## Protein levels in human U251 glioblastoma cells treated with the DYRK1A inhibitors leucettine 41 and ALGERNON

U251 glioblastoma cells were left untreated or exposed for 72 h to 1 or 10 µM of the DYRK1A inhibitors leucettine 41 (L41) or ALGERNON. DYRK1A is a kinase that supports activity of the anaphase-promoting complex, which degrades cyclin B and other mitotic proteins. Whole-cell proteomes were measured by label-free mass spectrometry.

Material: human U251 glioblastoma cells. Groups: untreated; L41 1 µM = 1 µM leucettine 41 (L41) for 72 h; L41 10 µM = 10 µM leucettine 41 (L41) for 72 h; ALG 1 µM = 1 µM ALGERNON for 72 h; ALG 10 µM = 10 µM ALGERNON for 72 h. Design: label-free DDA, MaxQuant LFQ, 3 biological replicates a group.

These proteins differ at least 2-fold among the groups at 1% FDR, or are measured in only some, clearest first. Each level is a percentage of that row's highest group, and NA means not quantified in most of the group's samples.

* COL14A1, Collagen alpha-1(XIV) chain [untreated = 28, L41 1 µM = 79, L41 10 µM = 100, ALG 1 µM = 25, ALG 10 µM = 14]
* SERPINE1, Plasminogen activator inhibitor 1 [untreated = 38, L41 1 µM = 24, L41 10 µM = 14, ALG 1 µM = 38, ALG 10 µM = 100]
* CKB, Creatine kinase B-type [untreated = 19, L41 1 µM = 63, L41 10 µM = 100, ALG 1 µM = 39, ALG 10 µM = 40]
* PLXNB3, Plexin-B3 [untreated = 31, L41 1 µM = 53, L41 10 µM = 100, ALG 1 µM = 41, ALG 10 µM = 12]
* PDGFRA, Platelet-derived growth factor receptor alpha [untreated = 64, L41 1 µM = 90, L41 10 µM = 100, ALG 1 µM = 57, ALG 10 µM = 12]
* ALDH1A3, Retinaldehyde dehydrogenase 3 [untreated = 69, L41 1 µM = 41, L41 10 µM = 31, ALG 1 µM = 71, ALG 10 µM = 100]
* CRYAB, Alpha-crystallin B chain [untreated = 22, L41 1 µM = 59, L41 10 µM = 100, ALG 1 µM = 51, ALG 10 µM = 38]
* LDLR, Low-density lipoprotein receptor [untreated = 19, L41 1 µM = 86, L41 10 µM = 65, ALG 1 µM = 100, ALG 10 µM = 47]
* GPNMB, Transmembrane glycoprotein NMB [untreated = 32, L41 1 µM = 58, L41 10 µM = 100, ALG 1 µM = 45, ALG 10 µM = 19]
* BCAR3, Breast cancer anti-estrogen resistance protein 3 [untreated = 35, L41 1 µM = 26, L41 10 µM = 17, ALG 1 µM = 51, ALG 10 µM = 100]
* PTPRF, Receptor-type tyrosine-protein phosphatase F [untreated = 54, L41 1 µM = 37, L41 10 µM = 14, ALG 1 µM = 100, ALG 10 µM = 64]
* FDFT1, Squalene synthase [untreated = 19, L41 1 µM = 62, L41 10 µM = 20, ALG 1 µM = 100, ALG 10 µM = 18]
* EFHD1, EF-hand domain-containing protein D1 [untreated = 52, L41 1 µM = 80, L41 10 µM = 100, ALG 1 µM = 44, ALG 10 µM = 25]
* H1-10, Histone H1.10 [untreated = 33, L41 1 µM = 73, L41 10 µM = 100, ALG 1 µM = 41, ALG 10 µM = 27]
* HMGCS1, Hydroxymethylglutaryl-CoA synthase, cytoplasmic [untreated = 23, L41 1 µM = 89, L41 10 µM = 47, ALG 1 µM = 100, ALG 10 µM = 28]
* GFAP, Glial fibrillary acidic protein [untreated = 66, L41 1 µM = 98, L41 10 µM = 100, ALG 1 µM = 69, ALG 10 µM = 37]
* ARHGAP29, Rho GTPase-activating protein 29 [untreated = 88, L41 1 µM = 56, L41 10 µM = 32, ALG 1 µM = 94, ALG 10 µM = 100]
* FANCD2, Fanconi anemia group D2 protein [untreated = 25, L41 1 µM = 40, L41 10 µM = 63, ALG 1 µM = 34, ALG 10 µM = 100]
* CENPF, Centromere protein F [untreated = 37, L41 1 µM = 33, L41 10 µM = 61, ALG 1 µM = 40, ALG 10 µM = 100]
* HMMR, Hyaluronan mediated motility receptor [untreated = 48, L41 1 µM = 27, L41 10 µM = 23, ALG 1 µM = 36, ALG 10 µM = 100]
* SPR, Sepiapterin reductase [untreated = 100, L41 1 µM = 54, L41 10 µM = 30, ALG 1 µM = 89, ALG 10 µM = 96]
* PDZRN3, E3 ubiquitin-protein ligase PDZRN3 [untreated = 66, L41 1 µM = 73, L41 10 µM = 100, ALG 1 µM = 63, ALG 10 µM = 29]
* ITGB3, Integrin beta-3 [untreated = 75, L41 1 µM = 35, L41 10 µM = 25, ALG 1 µM = 74, ALG 10 µM = 100]
* CAPS, Calcyphosin [untreated = 52, L41 1 µM = 81, L41 10 µM = 100, ALG 1 µM = 57, ALG 10 µM = 41]
* NUDT4B/NUDT4, Diphosphoinositol polyphosphate phosphohydrolase NUDT4B [untreated = 35, L41 1 µM = 63, L41 10 µM = 100, ALG 1 µM = 55, ALG 10 µM = 33]
* PXDN, Peroxidasin homolog [untreated = 83, L41 1 µM = 73, L41 10 µM = 18, ALG 1 µM = 81, ALG 10 µM = 100]
* PRUNE2, Protein prune homolog 2 [untreated = 50, L41 1 µM = 94, L41 10 µM = 100, ALG 1 µM = 74, ALG 10 µM = 32]
* LSAMP, Limbic system-associated membrane protein [untreated = 38, L41 1 µM = 56, L41 10 µM = 100, ALG 1 µM = 47, ALG 10 µM = 24]
* MCC, Colorectal mutant cancer protein [untreated = 59, L41 1 µM = 80, L41 10 µM = 100, ALG 1 µM = 59, ALG 10 µM = 32]
* RDH10, Retinol dehydrogenase 10 [untreated = 35, L41 1 µM = 49, L41 10 µM = 100, ALG 1 µM = 60, ALG 10 µM = 57]
* DIAPH3, Protein diaphanous homolog 3 [untreated = 35, L41 1 µM = 29, L41 10 µM = 39, ALG 1 µM = 35, ALG 10 µM = 100]
* PDLIM5, PDZ and LIM domain protein 5 [untreated = 54, L41 1 µM = 46, L41 10 µM = 39, ALG 1 µM = 59, ALG 10 µM = 100]
* CD274, Programmed cell death 1 ligand 1 [untreated = 50, L41 1 µM = 37, L41 10 µM = 26, ALG 1 µM = 47, ALG 10 µM = 100]
* POLR1G, DNA-directed RNA polymerase I subunit RPA34 [untreated = 68, L41 1 µM = 36, L41 10 µM = 35, ALG 1 µM = 63, ALG 10 µM = 100]
* PLOD2, Procollagen-lysine,2-oxoglutarate 5-dioxygenase 2 [untreated = 100, L41 1 µM = 61, L41 10 µM = 36, ALG 1 µM = 67, ALG 10 µM = 62]
* CCN2, CCN family member 2 [untreated = 79, L41 1 µM = 52, L41 10 µM = 36, ALG 1 µM = 70, ALG 10 µM = 100]
* LOXL2, Lysyl oxidase homolog 2 [untreated = 52, L41 1 µM = 57, L41 10 µM = 35, ALG 1 µM = 76, ALG 10 µM = 100]
* TOP2A, DNA topoisomerase 2-alpha [untreated = 49, L41 1 µM = 46, L41 10 µM = 70, ALG 1 µM = 48, ALG 10 µM = 100]
* COBLL1, Cordon-bleu protein-like 1 [untreated = 22, L41 1 µM = 30, L41 10 µM = 29, ALG 1 µM = 32, ALG 10 µM = 100]
* TK1, Thymidine kinase, cytosolic [untreated = 42, L41 1 µM = 40, L41 10 µM = 55, ALG 1 µM = 47, ALG 10 µM = 100]
* VCAM1, Vascular cell adhesion protein 1 [untreated = 18, L41 1 µM = 30, L41 10 µM = 100, ALG 1 µM = 31, ALG 10 µM = NA]
* CCNA2, Cyclin-A2 [untreated = 39, L41 1 µM = 39, L41 10 µM = 47, ALG 1 µM = 35, ALG 10 µM = 100]
* KIF11, Kinesin-like protein KIF11 [untreated = 42, L41 1 µM = 41, L41 10 µM = 55, ALG 1 µM = 45, ALG 10 µM = 100]
* EPHB2, Ephrin type-B receptor 2 [untreated = 91, L41 1 µM = 59, L41 10 µM = 36, ALG 1 µM = 79, ALG 10 µM = 100]
* NNMT, Nicotinamide N-methyltransferase [untreated = 100, L41 1 µM = 59, L41 10 µM = 41, ALG 1 µM = 68, ALG 10 µM = 74]
* SMPD1, Sphingomyelin phosphodiesterase [untreated = 77, L41 1 µM = 91, L41 10 µM = 100, ALG 1 µM = 70, ALG 10 µM = 40]
* PLAU, Urokinase-type plasminogen activator [untreated = 100, L41 1 µM = 70, L41 10 µM = 33, ALG 1 µM = 92, ALG 10 µM = 99]
* FADS2, Acyl-CoA 6-desaturase [untreated = 49, L41 1 µM = 85, L41 10 µM = 39, ALG 1 µM = 100, ALG 10 µM = 34]
* SQLE, Squalene monooxygenase [untreated = 34, L41 1 µM = 71, L41 10 µM = 53, ALG 1 µM = 100, ALG 10 µM = 48]
* IGFBP5, Insulin-like growth factor-binding protein 5 [untreated = 22, L41 1 µM = 20, L41 10 µM = 17, ALG 1 µM = 100, ALG 10 µM = 51]
* PBXIP1, Pre-B-cell leukemia transcription factor-interacting protein 1 [untreated = 90, L41 1 µM = 90, L41 10 µM = 100, ALG 1 µM = 74, ALG 10 µM = 39]
* CIT, Citron Rho-interacting kinase [untreated = 29, L41 1 µM = 42, L41 10 µM = 69, ALG 1 µM = 44, ALG 10 µM = 100]
* ANXA3, Annexin A3 [untreated = 68, L41 1 µM = 57, L41 10 µM = 46, ALG 1 µM = 77, ALG 10 µM = 100]
* CDC20, Cell division cycle protein 20 homolog [untreated = 41, L41 1 µM = 34, L41 10 µM = 44, ALG 1 µM = 42, ALG 10 µM = 100]
* LRP8, Low-density lipoprotein receptor-related protein 8 [untreated = 45, L41 1 µM = 39, L41 10 µM = 30, ALG 1 µM = 70, ALG 10 µM = 100]
* ITM2B, Integral membrane protein 2B [untreated = 54, L41 1 µM = 77, L41 10 µM = 100, ALG 1 µM = 67, ALG 10 µM = 38]
* LGALS3, Galectin-3 [untreated = 73, L41 1 µM = 92, L41 10 µM = 100, ALG 1 µM = 69, ALG 10 µM = 45]
* PRC1, Protein regulator of cytokinesis 1 [untreated = 47, L41 1 µM = 42, L41 10 µM = 68, ALG 1 µM = 45, ALG 10 µM = 100]
* GLDN, Gliomedin [untreated = 31, L41 1 µM = 66, L41 10 µM = 100, ALG 1 µM = 36, ALG 10 µM = NA]
* ANLN, Anillin [untreated = 47, L41 1 µM = 42, L41 10 µM = 48, ALG 1 µM = 47, ALG 10 µM = 100]
* ABI3BP, Target of Nesh-SH3 [untreated = 98, L41 1 µM = 100, L41 10 µM = 43, ALG 1 µM = 73, ALG 10 µM = 29]
* THBS1, Thrombospondin-1 [untreated = 77, L41 1 µM = 55, L41 10 µM = 43, ALG 1 µM = 67, ALG 10 µM = 100]
* PDCD4, Programmed cell death protein 4 [untreated = 63, L41 1 µM = 77, L41 10 µM = 100, ALG 1 µM = 54, ALG 10 µM = 37]
* MET, Hepatocyte growth factor receptor [untreated = 87, L41 1 µM = 58, L41 10 µM = 43, ALG 1 µM = 82, ALG 10 µM = 100]
* CAV1, Caveolin-1 [untreated = 65, L41 1 µM = 56, L41 10 µM = 38, ALG 1 µM = 77, ALG 10 µM = 100]
* MYADM, Myeloid-associated differentiation marker [untreated = 57, L41 1 µM = 47, L41 10 µM = 32, ALG 1 µM = 92, ALG 10 µM = 100]
* SPAG5, Sperm-associated antigen 5 [untreated = 44, L41 1 µM = 39, L41 10 µM = 55, ALG 1 µM = 52, ALG 10 µM = 100]
* CALD1, Caldesmon [untreated = 70, L41 1 µM = 69, L41 10 µM = 46, ALG 1 µM = 86, ALG 10 µM = 100]
* CCNB1, G2/mitotic-specific cyclin-B1 [untreated = 34, L41 1 µM = 29, L41 10 µM = 35, ALG 1 µM = 39, ALG 10 µM = 100]
* GALNT17, Polypeptide N-acetylgalactosaminyltransferase 17 [untreated = 38, L41 1 µM = 74, L41 10 µM = 100, ALG 1 µM = 57, ALG 10 µM = 42]
* F3, Tissue factor [untreated = 58, L41 1 µM = 38, L41 10 µM = 38, ALG 1 µM = 57, ALG 10 µM = 100]
* CCNB2, G2/mitotic-specific cyclin-B2 [untreated = 27, L41 1 µM = 38, L41 10 µM = 38, ALG 1 µM = 44, ALG 10 µM = 100]
* CRIM1, Cysteine-rich motor neuron 1 protein [untreated = 66, L41 1 µM = 51, L41 10 µM = 39, ALG 1 µM = 85, ALG 10 µM = 100]
* SYNJ2, Synaptojanin-2 [untreated = 100, L41 1 µM = 64, L41 10 µM = 42, ALG 1 µM = 70, ALG 10 µM = 85]
* ITGA6, Integrin alpha-6 [untreated = 46, L41 1 µM = 66, L41 10 µM = 100, ALG 1 µM = 61, ALG 10 µM = 69]
* MYBBP1A, Myb-binding protein 1A [untreated = 83, L41 1 µM = 61, L41 10 µM = 46, ALG 1 µM = 82, ALG 10 µM = 100]
* FTL, Ferritin light chain [untreated = 80, L41 1 µM = 100, L41 10 µM = 100, ALG 1 µM = 65, ALG 10 µM = 36]
* COL6A1, Collagen alpha-1(VI) chain [untreated = 80, L41 1 µM = 67, L41 10 µM = 45, ALG 1 µM = 89, ALG 10 µM = 100]
* IFITM3, Interferon-induced transmembrane protein 3 [untreated = 66, L41 1 µM = 96, L41 10 µM = 100, ALG 1 µM = 60, ALG 10 µM = 37]
* BUD23, 18S rRNA (guanine-N(7))-methyltransferase [untreated = 66, L41 1 µM = 54, L41 10 µM = 42, ALG 1 µM = 60, ALG 10 µM = 100]
* GLUL, Glutamine synthetase [untreated = 72, L41 1 µM = 87, L41 10 µM = 100, ALG 1 µM = 95, ALG 10 µM = 40]
* PFKFB4, 6-phosphofructo-2-kinase/fructose-2,6-bisphosphatase 4 [untreated = 57, L41 1 µM = 37, L41 10 µM = 31, ALG 1 µM = 61, ALG 10 µM = 100]
* EFHD2, EF-hand domain-containing protein D2 [untreated = 80, L41 1 µM = 62, L41 10 µM = 47, ALG 1 µM = 83, ALG 10 µM = 100]
* DDX21, Nucleolar RNA helicase 2 [untreated = 65, L41 1 µM = 56, L41 10 µM = 46, ALG 1 µM = 66, ALG 10 µM = 100]
* STAT2, Signal transducer and activator of transcription 2 [untreated = 81, L41 1 µM = 100, L41 10 µM = 93, ALG 1 µM = 85, ALG 10 µM = 49]
* H1-2, Histone H1.2 [untreated = 26, L41 1 µM = 59, L41 10 µM = 100, ALG 1 µM = 43, ALG 10 µM = 41]
* NECTIN3, Nectin-3 [untreated = 81, L41 1 µM = 45, L41 10 µM = 41, ALG 1 µM = 70, ALG 10 µM = 100]
* PLCD3, 1-phosphatidylinositol 4,5-bisphosphate phosphodiesterase delta-3 [untreated = 68, L41 1 µM = 100, L41 10 µM = 83, ALG 1 µM = 57, ALG 10 µM = 40]
* GPM6B, Neuronal membrane glycoprotein M6-b [untreated = 63, L41 1 µM = 80, L41 10 µM = 100, ALG 1 µM = 76, ALG 10 µM = 45]
* GNG10/DNAJC25, Guanine nucleotide-binding protein G(I)/G(S)/G(O) subunit gamma-10 [untreated = 59, L41 1 µM = 79, L41 10 µM = 100, ALG 1 µM = 54, ALG 10 µM = 38]
* CAT, Catalase [untreated = 64, L41 1 µM = 83, L41 10 µM = 100, ALG 1 µM = 74, ALG 10 µM = 49]
* ADI1, Acireductone dioxygenase [untreated = 98, L41 1 µM = 100, L41 10 µM = 95, ALG 1 µM = 81, ALG 10 µM = 49]
* MDN1, Midasin [untreated = 46, L41 1 µM = 39, L41 10 µM = 36, ALG 1 µM = 43, ALG 10 µM = 100]
* FRZB, Secreted frizzled-related protein 3 [untreated = 32, L41 1 µM = 70, L41 10 µM = 100, ALG 1 µM = 44, ALG 10 µM = 27]
* NTM, Neurotrimin [untreated = 60, L41 1 µM = 39, L41 10 µM = 37, ALG 1 µM = 60, ALG 10 µM = 100]
* AURKA, Aurora kinase A [untreated = 32, L41 1 µM = 34, L41 10 µM = 29, ALG 1 µM = 34, ALG 10 µM = 100]
* DDR1, Epithelial discoidin domain-containing receptor 1 [untreated = 51, L41 1 µM = 81, L41 10 µM = 100, ALG 1 µM = 59, ALG 10 µM = 38]
* H1-0, Histone H1.0 [untreated = 69, L41 1 µM = 86, L41 10 µM = 100, ALG 1 µM = 58, ALG 10 µM = 30]
* CLK3, Dual specificity protein kinase CLK3 [untreated = 36, L41 1 µM = 46, L41 10 µM = 84, ALG 1 µM = 42, ALG 10 µM = 100]
* LPIN1, Phosphatidate phosphatase LPIN1 [untreated = 43, L41 1 µM = 75, L41 10 µM = 82, ALG 1 µM = 100, ALG 10 µM = 50]
* CTNNA2, Catenin alpha-2 [untreated = NA, L41 1 µM = 46, L41 10 µM = 100, ALG 1 µM = 48, ALG 10 µM = 33]
* KIF2C, Kinesin-like protein KIF2C [untreated = 50, L41 1 µM = 43, L41 10 µM = 56, ALG 1 µM = 47, ALG 10 µM = 100]
* POLR1E, DNA-directed RNA polymerase I subunit RPA49 [untreated = 65, L41 1 µM = 43, L41 10 µM = 48, ALG 1 µM = 68, ALG 10 µM = 100]
* DCTPP1, dCTP pyrophosphatase 1 [untreated = 60, L41 1 µM = 50, L41 10 µM = 48, ALG 1 µM = 64, ALG 10 µM = 100]
* SCD, Stearoyl-CoA desaturase [untreated = 42, L41 1 µM = 68, L41 10 µM = 45, ALG 1 µM = 100, ALG 10 µM = 39]
* PRKD1, Serine/threonine-protein kinase D1 [untreated = 65, L41 1 µM = 92, L41 10 µM = 100, ALG 1 µM = 77, ALG 10 µM = 50]
* TENM2, Teneurin-2 [untreated = 72, L41 1 µM = 74, L41 10 µM = 33, ALG 1 µM = 73, ALG 10 µM = 100]
* LMCD1, LIM and cysteine-rich domains protein 1 [untreated = 52, L41 1 µM = 100, L41 10 µM = 86, ALG 1 µM = 69, ALG 10 µM = 44]
* ACTC1/ACTA1, Actin, alpha cardiac muscle 1 [untreated = 58, L41 1 µM = 49, L41 10 µM = 51, ALG 1 µM = 61, ALG 10 µM = 100]
* CLK1, Dual specificity protein kinase CLK1 [untreated = NA, L41 1 µM = 49, L41 10 µM = 98, ALG 1 µM = 41, ALG 10 µM = 100]
* NUDT1, Oxidized purine nucleoside triphosphate hydrolase [untreated = 45, L41 1 µM = 62, L41 10 µM = 100, ALG 1 µM = 49, ALG 10 µM = 62]
* HMOX1, Heme oxygenase 1 [untreated = 100, L41 1 µM = 100, L41 10 µM = 77, ALG 1 µM = 89, ALG 10 µM = 38]
* LRATD2, Protein LRATD2 [untreated = 40, L41 1 µM = 53, L41 10 µM = 31, ALG 1 µM = 59, ALG 10 µM = 100]
* TGFB1I1, Transforming growth factor beta-1-induced transcript 1 protein [untreated = 62, L41 1 µM = 58, L41 10 µM = 45, ALG 1 µM = 69, ALG 10 µM = 100]
* TPP1, Tripeptidyl-peptidase 1 [untreated = 59, L41 1 µM = 79, L41 10 µM = 100, ALG 1 µM = 57, ALG 10 µM = 49]
* DLGAP5, Disks large-associated protein 5 [untreated = 30, L41 1 µM = 34, L41 10 µM = 51, ALG 1 µM = 41, ALG 10 µM = 100]
* SDC1, Syndecan-1 [untreated = 70, L41 1 µM = 43, L41 10 µM = 42, ALG 1 µM = 67, ALG 10 µM = 100]
* CENPU, Centromere protein U [untreated = NA, L41 1 µM = NA, L41 10 µM = 56, ALG 1 µM = 31, ALG 10 µM = 100]
* UBA7, Ubiquitin-like modifier-activating enzyme 7 [untreated = 88, L41 1 µM = 100, L41 10 µM = 87, ALG 1 µM = 89, ALG 10 µM = 48]
* IFRD2, Interferon-related developmental regulator 2 [untreated = 62, L41 1 µM = 44, L41 10 µM = NA, ALG 1 µM = 57, ALG 10 µM = 100]
* PARP9, Protein mono-ADP-ribosyltransferase PARP9 [untreated = 93, L41 1 µM = 100, L41 10 µM = 64, ALG 1 µM = 90, ALG 10 µM = 47]
* MSMO1, Methylsterol monooxygenase 1 [untreated = 41, L41 1 µM = 78, L41 10 µM = 49, ALG 1 µM = 100, ALG 10 µM = 47]
* TACC3, Transforming acidic coiled-coil-containing protein 3 [untreated = 45, L41 1 µM = 45, L41 10 µM = 51, ALG 1 µM = 45, ALG 10 µM = 100]
* TTYH3, Protein tweety homolog 3 [untreated = 74, L41 1 µM = 98, L41 10 µM = 100, ALG 1 µM = 85, ALG 10 µM = 48]
* INCENP, Inner centromere protein [untreated = 43, L41 1 µM = 43, L41 10 µM = 53, ALG 1 µM = 44, ALG 10 µM = 100]
* TPX2, Targeting protein for Xklp2 [untreated = 56, L41 1 µM = 49, L41 10 µM = 66, ALG 1 µM = 58, ALG 10 µM = 100]
* NEFL, Neurofilament light polypeptide [untreated = 69, L41 1 µM = 100, L41 10 µM = 87, ALG 1 µM = 77, ALG 10 µM = 49]
* PROS1, Vitamin K-dependent protein S [untreated = NA, L41 1 µM = 64, L41 10 µM = 100, ALG 1 µM = 38, ALG 10 µM = NA]
* TGM2, Protein-glutamine gamma-glutamyltransferase 2 [untreated = 88, L41 1 µM = 40, L41 10 µM = 40, ALG 1 µM = 76, ALG 10 µM = 100]
* PRSS23, Serine protease 23 [untreated = 67, L41 1 µM = 63, L41 10 µM = 45, ALG 1 µM = 74, ALG 10 µM = 100]
* TMT1A, Thiol S-methyltransferase TMT1A [untreated = 84, L41 1 µM = 94, L41 10 µM = 100, ALG 1 µM = 72, ALG 10 µM = 47]
* NCAPG2, Condensin-2 complex subunit G2 [untreated = 47, L41 1 µM = 44, L41 10 µM = 71, ALG 1 µM = 46, ALG 10 µM = 100]
* POU3F2, POU domain, class 3, transcription factor 2 [untreated = 48, L41 1 µM = 54, L41 10 µM = 100, ALG 1 µM = 45, ALG 10 µM = 63]
* SLC2A1, Solute carrier family 2, facilitated glucose transporter member 1 [untreated = 100, L41 1 µM = 76, L41 10 µM = 43, ALG 1 µM = 79, ALG 10 µM = 96]
* GFPT2, Glutamine--fructose-6-phosphate aminotransferase [isomerizing] 2 [untreated = 100, L41 1 µM = 78, L41 10 µM = 49, ALG 1 µM = 76, ALG 10 µM = 73]
* PCDH20, Protocadherin-20 [untreated = 49, L41 1 µM = 100, L41 10 µM = 98, ALG 1 µM = 91, ALG 10 µM = 60]
* PTPRB, Receptor-type tyrosine-protein phosphatase beta [untreated = 49, L41 1 µM = 100, L41 10 µM = 78, ALG 1 µM = 74, ALG 10 µM = 47]
* SLC5A3, Sodium/myo-inositol cotransporter [untreated = 90, L41 1 µM = 89, L41 10 µM = 59, ALG 1 µM = 100, ALG 10 µM = 45]
* CNTNAP1, Contactin-associated protein 1 [untreated = 58, L41 1 µM = 78, L41 10 µM = 100, ALG 1 µM = 62, ALG 10 µM = 45]
* SLC38A3, Sodium-coupled neutral amino acid transporter 3 [untreated = 42, L41 1 µM = 100, L41 10 µM = 67, ALG 1 µM = 41, ALG 10 µM = 41]
* ASRGL1, Isoaspartyl peptidase/L-asparaginase [untreated = 37, L41 1 µM = 62, L41 10 µM = 100, ALG 1 µM = 42, ALG 10 µM = 51]
* GPM6A, Neuronal membrane glycoprotein M6-a [untreated = 48, L41 1 µM = 75, L41 10 µM = 100, ALG 1 µM = 73, ALG 10 µM = 47]
* BCAM, Basal cell adhesion molecule [untreated = 100, L41 1 µM = 77, L41 10 µM = 48, ALG 1 µM = 68, ALG 10 µM = 61]
* DKK1, Dickkopf-related protein 1 [untreated = 53, L41 1 µM = 80, L41 10 µM = 100, ALG 1 µM = 53, ALG 10 µM = 48]
* FXYD5, FXYD domain-containing ion transport regulator 5 [untreated = 81, L41 1 µM = 58, L41 10 µM = 46, ALG 1 µM = 79, ALG 10 µM = 100]
* LAMA5, Laminin subunit alpha-5 [untreated = 68, L41 1 µM = 95, L41 10 µM = 100, ALG 1 µM = 93, ALG 10 µM = 42]
* RANBP6, Ran-binding protein 6 [untreated = 100, L41 1 µM = 94, L41 10 µM = 79, ALG 1 µM = 93, ALG 10 µM = 49]
* ECE1, Endothelin-converting enzyme 1 [untreated = 84, L41 1 µM = 70, L41 10 µM = 47, ALG 1 µM = 83, ALG 10 µM = 100]
* TMEM97, Sigma intracellular receptor 2 [untreated = 39, L41 1 µM = 60, L41 10 µM = 50, ALG 1 µM = 100, ALG 10 µM = 100]
* HK2, Hexokinase-2 [untreated = 74, L41 1 µM = 51, L41 10 µM = 43, ALG 1 µM = 72, ALG 10 µM = 100]
* NEXN, Nexilin [untreated = 93, L41 1 µM = 76, L41 10 µM = 45, ALG 1 µM = 96, ALG 10 µM = 100]
* FPGS, Folylpolyglutamate synthase, mitochondrial [untreated = 100, L41 1 µM = 65, L41 10 µM = 40, ALG 1 µM = 84, ALG 10 µM = 57]
* DOCK5, Dedicator of cytokinesis protein 5 [untreated = 76, L41 1 µM = 78, L41 10 µM = 45, ALG 1 µM = 82, ALG 10 µM = 100]
* ST3GAL4, CMP-N-acetylneuraminate-beta-galactosamide-alpha-2,3-sialyltransferase 4 [untreated = 53, L41 1 µM = 47, L41 10 µM = 50, ALG 1 µM = 60, ALG 10 µM = 100]
* PLAUR, Urokinase plasminogen activator surface receptor [untreated = 90, L41 1 µM = 49, L41 10 µM = 43, ALG 1 µM = 68, ALG 10 µM = 100]
* IRS2, Insulin receptor substrate 2 [untreated = 43, L41 1 µM = 52, L41 10 µM = 66, ALG 1 µM = 46, ALG 10 µM = 100]
* EIF4A2, Eukaryotic initiation factor 4A-II [untreated = 63, L41 1 µM = 100, L41 10 µM = 59, ALG 1 µM = 73, ALG 10 µM = 41]
* PTRH2, Peptidyl-tRNA hydrolase 2, mitochondrial [untreated = 82, L41 1 µM = 63, L41 10 µM = 49, ALG 1 µM = 80, ALG 10 µM = 100]
* ITGB5, Integrin beta-5 [untreated = 100, L41 1 µM = 67, L41 10 µM = 45, ALG 1 µM = 79, ALG 10 µM = 68]
* PYCR1, Pyrroline-5-carboxylate reductase 1, mitochondrial [untreated = 62, L41 1 µM = 58, L41 10 µM = 48, ALG 1 µM = 71, ALG 10 µM = 100]
* CIC, Protein capicua homolog [untreated = 57, L41 1 µM = 74, L41 10 µM = 100, ALG 1 µM = 52, ALG 10 µM = 47]
* ERF, ETS domain-containing transcription factor ERF [untreated = 48, L41 1 µM = 66, L41 10 µM = 100, ALG 1 µM = 46, ALG 10 µM = 52]
* SH3BGRL, Adapter SH3BGRL [untreated = 72, L41 1 µM = 84, L41 10 µM = 100, ALG 1 µM = 72, ALG 10 µM = 49]
* EIF4EBP2, Eukaryotic translation initiation factor 4E-binding protein 2 [untreated = 58, L41 1 µM = 72, L41 10 µM = 100, ALG 1 µM = 49, ALG 10 µM = 48]
* AGA, N(4)-(beta-N-acetylglucosaminyl)-L-asparaginase [untreated = 68, L41 1 µM = 84, L41 10 µM = 100, ALG 1 µM = 63, ALG 10 µM = 48]
* CA13, Carbonic anhydrase 13 [untreated = 65, L41 1 µM = 89, L41 10 µM = 100, ALG 1 µM = 61, ALG 10 µM = 48]
* ACY1, Aminoacylase-1 [untreated = 100, L41 1 µM = 89, L41 10 µM = 68, ALG 1 µM = 75, ALG 10 µM = 46]
* DHX33, ATP-dependent RNA helicase DHX33 [untreated = 56, L41 1 µM = 48, L41 10 µM = NA, ALG 1 µM = 59, ALG 10 µM = 100]
* SERINC5, Serine incorporator 5 [untreated = 58, L41 1 µM = 100, L41 10 µM = 78, ALG 1 µM = 86, ALG 10 µM = 47]
* AURKB, Aurora kinase B [untreated = 56, L41 1 µM = 50, L41 10 µM = 61, ALG 1 µM = 54, ALG 10 µM = 100]
* DTNA, Dystrobrevin alpha [untreated = 90, L41 1 µM = 97, L41 10 µM = 100, ALG 1 µM = 88, ALG 10 µM = 48]
* MID1IP1, Mid1-interacting protein 1 [untreated = NA, L41 1 µM = 47, L41 10 µM = NA, ALG 1 µM = 100, ALG 10 µM = NA]
* SESN3, Sestrin-3 [untreated = 73, L41 1 µM = 85, L41 10 µM = 100, ALG 1 µM = 61, ALG 10 µM = 48]
* USP11, Ubiquitin carboxyl-terminal hydrolase 11 [untreated = 62, L41 1 µM = 71, L41 10 µM = 100, ALG 1 µM = 49, ALG 10 µM = 63]
* FAR1, Fatty acyl-CoA reductase 1 [untreated = 74, L41 1 µM = 87, L41 10 µM = 49, ALG 1 µM = 100, ALG 10 µM = 88]

Cell-cycle and mitotic proteins such as FANCD2, CENPF, HMMR and KIF2C are highest with 10 µM ALGERNON, consistent with accumulation of substrates of the anaphase-promoting complex. Sterol-synthesis enzymes FDFT1 and HMGCS1 and the LDL receptor peak at 1 µM ALGERNON and are also raised with 1 µM L41. Effects at 10 µM may include inhibition of kinases other than DYRK1A.